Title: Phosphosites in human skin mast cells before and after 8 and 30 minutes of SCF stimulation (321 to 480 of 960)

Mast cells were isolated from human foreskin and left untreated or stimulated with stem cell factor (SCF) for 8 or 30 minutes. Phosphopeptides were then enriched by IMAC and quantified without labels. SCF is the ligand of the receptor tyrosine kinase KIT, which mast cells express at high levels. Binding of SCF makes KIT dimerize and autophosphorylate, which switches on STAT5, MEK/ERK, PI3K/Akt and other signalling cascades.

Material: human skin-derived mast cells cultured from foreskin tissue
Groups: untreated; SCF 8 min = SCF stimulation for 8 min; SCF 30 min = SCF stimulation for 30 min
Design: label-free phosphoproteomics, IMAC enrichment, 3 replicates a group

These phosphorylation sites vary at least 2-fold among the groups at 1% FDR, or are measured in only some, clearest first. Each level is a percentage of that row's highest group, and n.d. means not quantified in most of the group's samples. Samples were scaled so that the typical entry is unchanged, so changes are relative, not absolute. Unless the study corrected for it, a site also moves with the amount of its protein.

BCL7C S156, B-cell CLL/lymphoma 7 protein family member C [Q8WUZ0]  untreated = 19, SCF 8 min = 57, SCF 30 min = 100
DPM1 S9, Dolichol-phosphate mannosyltransferase subunit 1 [O60762]  untreated = 100, SCF 8 min = 22, SCF 30 min = n.d.
ELF1 S432, ETS-related transcription factor Elf-1 [P32519]  untreated = 17, SCF 8 min = 50, SCF 30 min = 100
NFIA S319, Nuclear factor 1 A-type [Q12857]  untreated = 17, SCF 8 min = 100, SCF 30 min = 65
PHF3 S1133, PHD finger protein 3 [Q92576]  untreated = 23, SCF 8 min = 60, SCF 30 min = 100
LAT2 S125, Linker for activation of T-cells family member 2 [Q9GZY6]  untreated = 13, SCF 8 min = 91, SCF 30 min = 100
CHD2 S1364 and/or S1365, Chromodomain-helicase-DNA-binding protein 2 [O14647]  untreated = 17, SCF 8 min = 66, SCF 30 min = 100
PALM2AKAP2 S624, PALM2-AKAP2 fusion protein [Q9Y2D5]  untreated = 26, SCF 8 min = 52, SCF 30 min = 100
RHEX Y141, Regulator of hemoglobinization and erythroid cell expansion protein [Q6ZWK4]  untreated = 25, SCF 8 min = 100, SCF 30 min = 45
WAC T293, WW domain-containing adapter protein with coiled-coil [Q9BTA9]  untreated = 20, SCF 8 min = 58, SCF 30 min = 100
PNN S66, Pinin [Q9H307]  untreated = 23, SCF 8 min = 100, SCF 30 min = 89
PAK1 S204, Serine/threonine-protein kinase PAK 1 [Q13153]  untreated = 25, SCF 8 min = 70, SCF 30 min = 100
HCFC1 S598, Host cell factor 1 [P51610]  untreated = 25, SCF 8 min = 85, SCF 30 min = 100
ALG3 S13, Dol-P-Man:Man(5)GlcNAc(2)-PP-Dol alpha-1,3-mannosyltransferase [Q92685]  untreated = 26, SCF 8 min = 100, SCF 30 min = 95
SYTL3 T157, Synaptotagmin-like protein 3 [Q4VX76]  untreated = 24, SCF 8 min = 100, SCF 30 min = 98
PAXX S148, Protein PAXX [Q9BUH6]  untreated = 23, SCF 8 min = 61, SCF 30 min = 100
ALKBH5 S384, RNA demethylase ALKBH5 [Q6P6C2]  untreated = 100, SCF 8 min = 59, SCF 30 min = 20
GPN1 S314, GPN-loop GTPase 1 [Q9HCN4]  untreated = 19, SCF 8 min = 57, SCF 30 min = 100
RSRP1 Y284, Arginine/serine-rich protein 1 [Q9BUV0]  untreated = 18, SCF 8 min = 78, SCF 30 min = 100
MINK1 T565, Misshapen-like kinase 1 [Q8N4C8]  untreated = 100, SCF 8 min = 44, SCF 30 min = 16
ZNF318 S527, Zinc finger protein 318 [Q5VUA4]  untreated = 21, SCF 8 min = 100, SCF 30 min = 73
IRF2BPL S69, Probable E3 ubiquitin-protein ligase IRF2BPL [Q9H1B7]  untreated = 26, SCF 8 min = 100, SCF 30 min = 100
SASH3 S42, SAM and SH3 domain-containing protein 3 [O75995]  untreated = 27, SCF 8 min = 100, SCF 30 min = 90
ZMYND8 S547, Protein kinase C-binding protein 1 [Q9ULU4]  untreated = 22, SCF 8 min = 61, SCF 30 min = 100
NIBAN1 S646, Protein Niban 1 [Q9BZQ8]  untreated = 19, SCF 8 min = 60, SCF 30 min = 100
GATA2 S73, Endothelial transcription factor GATA-2 [P23769]  untreated = 97, SCF 8 min = 100, SCF 30 min = 14
PALLD S766, Palladin [Q8WX93]  untreated = 17, SCF 8 min = 100, SCF 30 min = 95
PIK3C2B S13, Phosphatidylinositol 4-phosphate 3-kinase C2 domain-containing subunit beta [O00750]  untreated = 100, SCF 8 min = 36, SCF 30 min = 22
PRR12 S386, Proline-rich protein 12 [Q9ULL5]  untreated = 21, SCF 8 min = 100, SCF 30 min = 70
TANK S129, TRAF family member-associated NF-kappa-B activator [Q92844]  untreated = 100, SCF 8 min = 26, SCF 30 min = 26
RAPGEF2 S1316, Rap guanine nucleotide exchange factor 2 [Q9Y4G8]  untreated = 18, SCF 8 min = 77, SCF 30 min = 100
EIF4G3 S495, Eukaryotic translation initiation factor 4 gamma 3 [O43432]  untreated = 100, SCF 8 min = 31, SCF 30 min = 24
LRRFIP1 S618, Leucine-rich repeat flightless-interacting protein 1 [Q32MZ4]  untreated = 24, SCF 8 min = 78, SCF 30 min = 100
DDX42 S635, ATP-dependent RNA helicase DDX42 [A0A0A0MSJ0]  untreated = 17, SCF 8 min = 100, SCF 30 min = 82
MTDH T143, Protein LYRIC [Q86UE4]  untreated = 18, SCF 8 min = 48, SCF 30 min = 100
GTF2I S210, General transcription factor II-I [P78347]  untreated = 28, SCF 8 min = 100, SCF 30 min = 90
AHNAK S570, Neuroblast differentiation-associated protein AHNAK [Q09666]  untreated = 20, SCF 8 min = 81, SCF 30 min = 100
DOCK2 S1685, Dedicator of cytokinesis protein 2 [Q92608]  untreated = 26, SCF 8 min = 72, SCF 30 min = 100
VIM S39, Vimentin [P08670]  untreated = 27, SCF 8 min = 71, SCF 30 min = 100
INPPL1 S1003, Inositol polyphosphate phosphatase like 1 [O15357]  untreated = 17, SCF 8 min = 66, SCF 30 min = 100
TMEM154 S155, Transmembrane protein 154 [Q6P9G4]  untreated = 100, SCF 8 min = 25, SCF 30 min = 42
BOD1L1 S538, Biorientation of chromosomes in cell division protein 1-like 1 [Q8NFC6]  untreated = 27, SCF 8 min = 78, SCF 30 min = 100
PAK2 S197, Serine/threonine-protein kinase PAK 2 [Q13177]  untreated = 23, SCF 8 min = 80, SCF 30 min = 100
SSBP3 T360, Single-stranded DNA-binding protein 3 [Q9BWW4]  untreated = 20, SCF 8 min = 100, SCF 30 min = 52
LCP1 S7, Plastin-2 [P13796]  untreated = 100, SCF 8 min = n.d., SCF 30 min = 16
STIM1 S575, Stromal interaction molecule 1 [Q13586]  untreated = 100, SCF 8 min = 26, SCF 30 min = 33
PPIP5K2 S1006, Inositol hexakisphosphate and diphosphoinositol-pentakisphosphate kinase 2 [O43314]  untreated = 100, SCF 8 min = 14, SCF 30 min = n.d.
KMT2A S3036, Histone-lysine N-methyltransferase 2A [Q03164]  untreated = 27, SCF 8 min = 70, SCF 30 min = 100
TNS1 S1373, Tensin-1 [Q9HBL0]  untreated = 100, SCF 8 min = 21, SCF 30 min = 21
NHERF1 S269, Na(+)/H(+) exchange regulatory cofactor NHE-RF1 [O14745]  untreated = 100, SCF 8 min = 23, SCF 30 min = n.d.
SRRM2 S2272, Serine/arginine repetitive matrix protein 2 [Q9UQ35]  untreated = 21, SCF 8 min = 100, SCF 30 min = 79
TPD52L2 S12, Tumor protein D54 [O43399]  untreated = 23, SCF 8 min = 43, SCF 30 min = 100
SUGP2 S315, SURP and G-patch domain-containing protein 2 [Q8IX01]  untreated = 28, SCF 8 min = 100, SCF 30 min = 83
REPS1 S709, RalBP1-associated Eps domain-containing protein 1 [Q96D71]  untreated = 24, SCF 8 min = 100, SCF 30 min = 87
TRIM47 S588, E3 ubiquitin-protein ligase TRIM47 [Q96LD4]  untreated = 21, SCF 8 min = 100, SCF 30 min = 46
EPB41L1 S441, Band 4.1-like protein 1 [Q9H4G0]  untreated = 24, SCF 8 min = 80, SCF 30 min = 100
TCF12 S559, Transcription factor 12 [Q99081]  untreated = 24, SCF 8 min = 100, SCF 30 min = 77
NFKB1 S907, Nuclear factor NF-kappa-B p105 subunit [P19838]  untreated = 22, SCF 8 min = 59, SCF 30 min = 100
DENND4C S973, DENN domain-containing protein 4C [Q5VZ89]  untreated = 22, SCF 8 min = 100, SCF 30 min = 97
POLR1F S316, DNA-directed RNA polymerase I subunit RPA43 [Q3B726]  untreated = 21, SCF 8 min = 100, SCF 30 min = 95
SIPA1L1 S288, Signal-induced proliferation-associated 1-like protein 1 [O43166]  untreated = 24, SCF 8 min = 96, SCF 30 min = 100
MYO9B S1253, Unconventional myosin-IXb [Q13459]  untreated = 24, SCF 8 min = 100, SCF 30 min = 100
CASS4 S249, Cas scaffolding protein family member 4 [Q9NQ75]  untreated = 25, SCF 8 min = 62, SCF 30 min = 100
OSTF1 S213, Osteoclast-stimulating factor 1 [Q92882]  untreated = 100, SCF 8 min = 49, SCF 30 min = 21
NDRG1 T366, Protein NDRG1 [Q92597]  untreated = 20, SCF 8 min = 93, SCF 30 min = 100
TACC3 S71, Transforming acidic coiled-coil-containing protein 3 [Q9Y6A5]  untreated = 25, SCF 8 min = 75, SCF 30 min = 100
WASF2 S293, Actin-binding protein WASF2 [Q9Y6W5]  untreated = 23, SCF 8 min = 87, SCF 30 min = 100
PRDX6 T177, Peroxiredoxin-6 [P30041]  untreated = 24, SCF 8 min = 79, SCF 30 min = 100
MARCKS S101, Myristoylated alanine-rich C-kinase substrate [P29966]  untreated = 21, SCF 8 min = 50, SCF 30 min = 100
PRKCD S304, Protein kinase C delta type [Q05655]  untreated = 23, SCF 8 min = 100, SCF 30 min = 90
ZC3HAV1 S284, Zinc finger CCCH-type antiviral protein 1 [Q7Z2W4]  untreated = 30, SCF 8 min = 68, SCF 30 min = 100
SPAG9 T217, C-Jun-amino-terminal kinase-interacting protein 4 [O60271]  untreated = 15, SCF 8 min = 61, SCF 30 min = 100
ADD1 T614, Alpha-adducin [P35611]  untreated = 17, SCF 8 min = 71, SCF 30 min = 100
ZC3HC1 S370, Nuclear-interacting partner of ALK [Q86WB0]  untreated = 15, SCF 8 min = 90, SCF 30 min = 100
RSRC2 S4, Arginine/serine-rich coiled-coil protein 2 [Q7L4I2]  untreated = 100, SCF 8 min = 21, SCF 30 min = 24
LRCH1 S536, Leucine-rich repeat and calponin homology domain-containing protein 1 [Q9Y2L9]  untreated = 20, SCF 8 min = 24, SCF 30 min = 100
AHNAK2 S4477, Protein AHNAK2 [Q8IVF2]  untreated = 22, SCF 8 min = 63, SCF 30 min = 100
ARHGEF1 S863, Rho guanine nucleotide exchange factor 1 [Q92888]  untreated = 29, SCF 8 min = 53, SCF 30 min = 100
DMXL1 S1908, DmX-like protein 1 [Q9Y485]  untreated = 19, SCF 8 min = 78, SCF 30 min = 100
SOWAHC S213, Ankyrin repeat domain-containing protein SOWAHC [Q53LP3]  untreated = 100, SCF 8 min = 19, SCF 30 min = n.d.
DOK1 S269, Docking protein 1 [Q99704]  untreated = 16, SCF 8 min = 100, SCF 30 min = 87
SNAP23 S161, Synaptosomal-associated protein 23 [O00161]  untreated = 18, SCF 8 min = 66, SCF 30 min = 100
BCLAF1 S268, Bcl-2-associated transcription factor 1 [Q9NYF8]  untreated = 100, SCF 8 min = n.d., SCF 30 min = 16
TTC28 S2104 and/or S2108, Tetratricopeptide repeat protein 28 [Q96AY4]  untreated = 21, SCF 8 min = 72, SCF 30 min = 100
WIPI2 S413, WD repeat domain phosphoinositide-interacting protein 2 [Q9Y4P8]  untreated = 20, SCF 8 min = 100, SCF 30 min = 100
TCEA1 S81, Transcription elongation factor A protein 1 [A0A1W2PPZ5]  untreated = n.d., SCF 8 min = 26, SCF 30 min = 100
SRSF7 S233, Serine/arginine-rich splicing factor 7 [Q16629]  untreated = 100, SCF 8 min = 43, SCF 30 min = 27
ACIN1 S710, Apoptotic chromatin condensation inducer in the nucleus [Q9UKV3]  untreated = 26, SCF 8 min = 100, SCF 30 min = 70
FMNL1 S184, Formin-like protein 1 [O95466]  untreated = 100, SCF 8 min = 22, SCF 30 min = 28
CHMP7 S417, Charged multivesicular body protein 7 [Q8WUX9]  untreated = 31, SCF 8 min = 64, SCF 30 min = 100
RAB37 S19, Ras-related protein Rab-37 [Q96AX2]  untreated = 27, SCF 8 min = 59, SCF 30 min = 100
EXOSC2 S124, Exosome complex component RRP4 [Q13868]  untreated = 21, SCF 8 min = 60, SCF 30 min = 100
TBC1D5 S554, TBC1 domain family member 5 [Q92609]  untreated = 26, SCF 8 min = 75, SCF 30 min = 100
CEBPE S204 and/or Y207, CCAAT/enhancer-binding protein epsilon [Q15744]  untreated = 100, SCF 8 min = 30, SCF 30 min = 27
TP53BP1 T1056, TP53-binding protein 1 [Q12888]  untreated = 23, SCF 8 min = 100, SCF 30 min = 72
PAXBP1 S262, PAX3- and PAX7-binding protein 1 [Q9Y5B6]  untreated = 100, SCF 8 min = 35, SCF 30 min = 22
GCSAML T35, Germinal center-associated signaling and motility-like protein [Q5JQS6]  untreated = 100, SCF 8 min = 29, SCF 30 min = 29
NHSL3 S858, NHS-like protein 3 [Q9P206]  untreated = 100, SCF 8 min = 26, SCF 30 min = 33
CLEC16A S980, Protein CLEC16A [Q2KHT3]  untreated = 25, SCF 8 min = 70, SCF 30 min = 100
ZNF407 S1262, Zinc finger protein 407 [Q9C0G0]  untreated = 100, SCF 8 min = 51, SCF 30 min = 24
TBC1D24 T317 and/or S322 and/or S324, TBC1 domain family member 24 [Q9ULP9]  untreated = 100, SCF 8 min = 68, SCF 30 min = 22
FLNB S2107, Filamin-B [O75369]  untreated = 28, SCF 8 min = 47, SCF 30 min = 100
TNS1 S1296, Tensin-1 [Q9HBL0]  untreated = 24, SCF 8 min = 76, SCF 30 min = 100
ACIN1 S729, Apoptotic chromatin condensation inducer in the nucleus [Q9UKV3]  untreated = 100, SCF 8 min = 23, SCF 30 min = 22
NCOR1 T1367, Nuclear receptor corepressor 1 [O75376]  untreated = 100, SCF 8 min = 72, SCF 30 min = 24
PNPO S241, Pyridoxine-5'-phosphate oxidase [Q9NVS9]  untreated = 25, SCF 8 min = 49, SCF 30 min = 100
AHNAK S1068, Neuroblast differentiation-associated protein AHNAK [Q09666]  untreated = 22, SCF 8 min = 68, SCF 30 min = 100
LMO7 S895, LIM domain only protein 7 [Q8WWI1]  untreated = 100, SCF 8 min = 24, SCF 30 min = 24
FOXK1 T436, Forkhead box protein K1 [P85037]  untreated = 100, SCF 8 min = 55, SCF 30 min = 28
CTTN S405, Src substrate cortactin [Q14247]  untreated = 24, SCF 8 min = 73, SCF 30 min = 100
NUP98 S612, Nuclear pore complex protein Nup98-Nup96 [P52948]  untreated = 24, SCF 8 min = 60, SCF 30 min = 100
TNS1 Y491, Tensin-1 [Q9HBL0]  untreated = 20, SCF 8 min = 100, SCF 30 min = 71
SCAMP3 S85, Secretory carrier-associated membrane protein 3 [O14828]  untreated = 24, SCF 8 min = n.d., SCF 30 min = 100
TP53BP1 S208, TP53-binding protein 1 [Q12888]  untreated = 19, SCF 8 min = 48, SCF 30 min = 100
NUP98 S623, Nuclear pore complex protein Nup98-Nup96 [P52948]  untreated = 25, SCF 8 min = 100, SCF 30 min = 90
RASGRP2 S576, RAS guanyl-releasing protein 2 [Q7LDG7]  untreated = 28, SCF 8 min = 99, SCF 30 min = 100
CXXC1 S224, CXXC-type zinc finger protein 1 [Q9P0U4]  untreated = 26, SCF 8 min = 81, SCF 30 min = 100
USP15 S229, Ubiquitin carboxyl-terminal hydrolase 15 [Q9Y4E8]  untreated = 23, SCF 8 min = 45, SCF 30 min = 100
BAD S134, Bcl2-associated agonist of cell death [Q92934]  untreated = 21, SCF 8 min = 51, SCF 30 min = 100
ZCCHC8 S658, Zinc finger CCHC domain-containing protein 8 [Q6NZY4]  untreated = 25, SCF 8 min = 74, SCF 30 min = 100
NUP188 S1709, Nucleoporin NUP188 [Q5SRE5]  untreated = 28, SCF 8 min = 73, SCF 30 min = 100
RCSD1 S216, CapZ-interacting protein [Q6JBY9]  untreated = 30, SCF 8 min = 71, SCF 30 min = 100
LRCH1 S532, Leucine-rich repeat and calponin homology domain-containing protein 1 [Q9Y2L9]  untreated = 27, SCF 8 min = n.d., SCF 30 min = 100
UNC13D S150, Protein unc-13 homolog D [Q70J99]  untreated = 59, SCF 8 min = 100, SCF 30 min = 21
RIC1 S1037, RAB6A-GEF complex partner protein 1 [Q4ADV7]  untreated = 27, SCF 8 min = 100, SCF 30 min = 93
YAF2 S57, YY1-associated factor 2 [Q8IY57]  untreated = 30, SCF 8 min = 70, SCF 30 min = 100
PPP6R1 S877, Serine/threonine-protein phosphatase 6 regulatory subunit 1 [Q9UPN7]  untreated = 21, SCF 8 min = 70, SCF 30 min = 100
OSBPL8 S65, Oxysterol-binding protein-related protein 8 [Q9BZF1]  untreated = 24, SCF 8 min = 50, SCF 30 min = 100
MME S713, Neprilysin [P08473]  untreated = 100, SCF 8 min = 35, SCF 30 min = 30
MCUR1 S95, Mitochondrial calcium uniporter regulator 1 [Q96AQ8]  untreated = 25, SCF 8 min = 100, SCF 30 min = 84
EVA1A S114, Protein eva-1 homolog A [Q9H8M9]  untreated = 100, SCF 8 min = 27, SCF 30 min = 25
URI1 S372, Unconventional prefoldin RPB5 interactor 1 [O94763]  untreated = 29, SCF 8 min = 90, SCF 30 min = 100
DOCK7 S900, Dedicator of cytokinesis protein 7 [Q96N67]  untreated = 100, SCF 8 min = 36, SCF 30 min = 20
TBC1D4 S591, TBC1 domain family member 4 [O60343]  untreated = 100, SCF 8 min = 30, SCF 30 min = 30
PPP1R3D S78, Protein phosphatase 1 regulatory subunit 3D [O95685]  untreated = 100, SCF 8 min = 24, SCF 30 min = n.d.
ACIN1 S208, Apoptotic chromatin condensation inducer in the nucleus [Q9UKV3]  untreated = 19, SCF 8 min = 100, SCF 30 min = 75
HECTD1 S1487, E3 ubiquitin-protein ligase HECTD1 [Q9ULT8]  untreated = 100, SCF 8 min = 18, SCF 30 min = 18
METTL3 S43, N(6)-adenosine-methyltransferase catalytic subunit METTL3 [Q86U44]  untreated = 27, SCF 8 min = 100, SCF 30 min = 57
TAF3 T433, Transcription initiation factor TFIID subunit 3 [Q5VWG9]  untreated = 20, SCF 8 min = 100, SCF 30 min = 85
IRF2BPL S657, Probable E3 ubiquitin-protein ligase IRF2BPL [Q9H1B7]  untreated = 32, SCF 8 min = 100, SCF 30 min = 65
FYB1 S573, FYN-binding protein 1 [O15117]  untreated = 100, SCF 8 min = 34, SCF 30 min = 32
MYCBP2 S3505, E3 ubiquitin-protein ligase MYCBP2 [O75592]  untreated = 28, SCF 8 min = 92, SCF 30 min = 100
GAB2 Y643, GRB2-associated-binding protein 2 [Q9UQC2]  untreated = n.d., SCF 8 min = 100, SCF 30 min = 26
RASAL3 S164, RAS protein activator like-3 [Q86YV0]  untreated = 31, SCF 8 min = 100, SCF 30 min = 100
DENND4C S1325, DENN domain-containing protein 4C [Q5VZ89]  untreated = 33, SCF 8 min = 82, SCF 30 min = 100
MARCKS S118, Myristoylated alanine-rich C-kinase substrate [P29966]  untreated = 23, SCF 8 min = 76, SCF 30 min = 100
ANAPC1 S688, Anaphase-promoting complex subunit 1 [Q9H1A4]  untreated = 31, SCF 8 min = 82, SCF 30 min = 100
EIF4G2 S395, Eukaryotic translation initiation factor 4 gamma 2 [P78344]  untreated = 100, SCF 8 min = 36, SCF 30 min = 34
HYCC2 T306, Hyccin 2 [Q8IXS8]  untreated = 100, SCF 8 min = 25, SCF 30 min = 38
TOR1AIP1 S156 and/or S157, Torsin-1A-interacting protein 1 [Q5JTV8]  untreated = 100, SCF 8 min = 18, SCF 30 min = n.d.
GBF1 S1774, Golgi-specific brefeldin A-resistance guanine nucleotide exchange factor 1 [Q92538]  untreated = 22, SCF 8 min = 83, SCF 30 min = 100
PLEKHF2 S16, Pleckstrin homology domain-containing family F member 2 [Q9H8W4]  untreated = 22, SCF 8 min = 49, SCF 30 min = 100
RANBP3 S126, Ran-binding protein 3 [Q9H6Z4]  untreated = 35, SCF 8 min = 94, SCF 30 min = 100
SRRM2 S1441, Serine/arginine repetitive matrix protein 2 [Q9UQ35]  untreated = 28, SCF 8 min = 100, SCF 30 min = 78
NHSL3 S862, NHS-like protein 3 [Q9P206]  untreated = 100, SCF 8 min = 29, SCF 30 min = 36
ZMYM4 S1181, Zinc finger MYM-type protein 4 [Q5VZL5]  untreated = 19, SCF 8 min = 100, SCF 30 min = 82
ZYX S259, Zyxin [Q15942]  untreated = 100, SCF 8 min = 41, SCF 30 min = 32
LCP2 S207, Lymphocyte cytosolic protein 2 [Q13094]  untreated = 100, SCF 8 min = 39, SCF 30 min = 27
TRIM56 S471, E3 ubiquitin-protein ligase TRIM56 [Q9BRZ2]  untreated = 100, SCF 8 min = n.d., SCF 30 min = 19
RNF214 S511, RING finger protein 214 [Q8ND24]  untreated = 100, SCF 8 min = 34, SCF 30 min = 33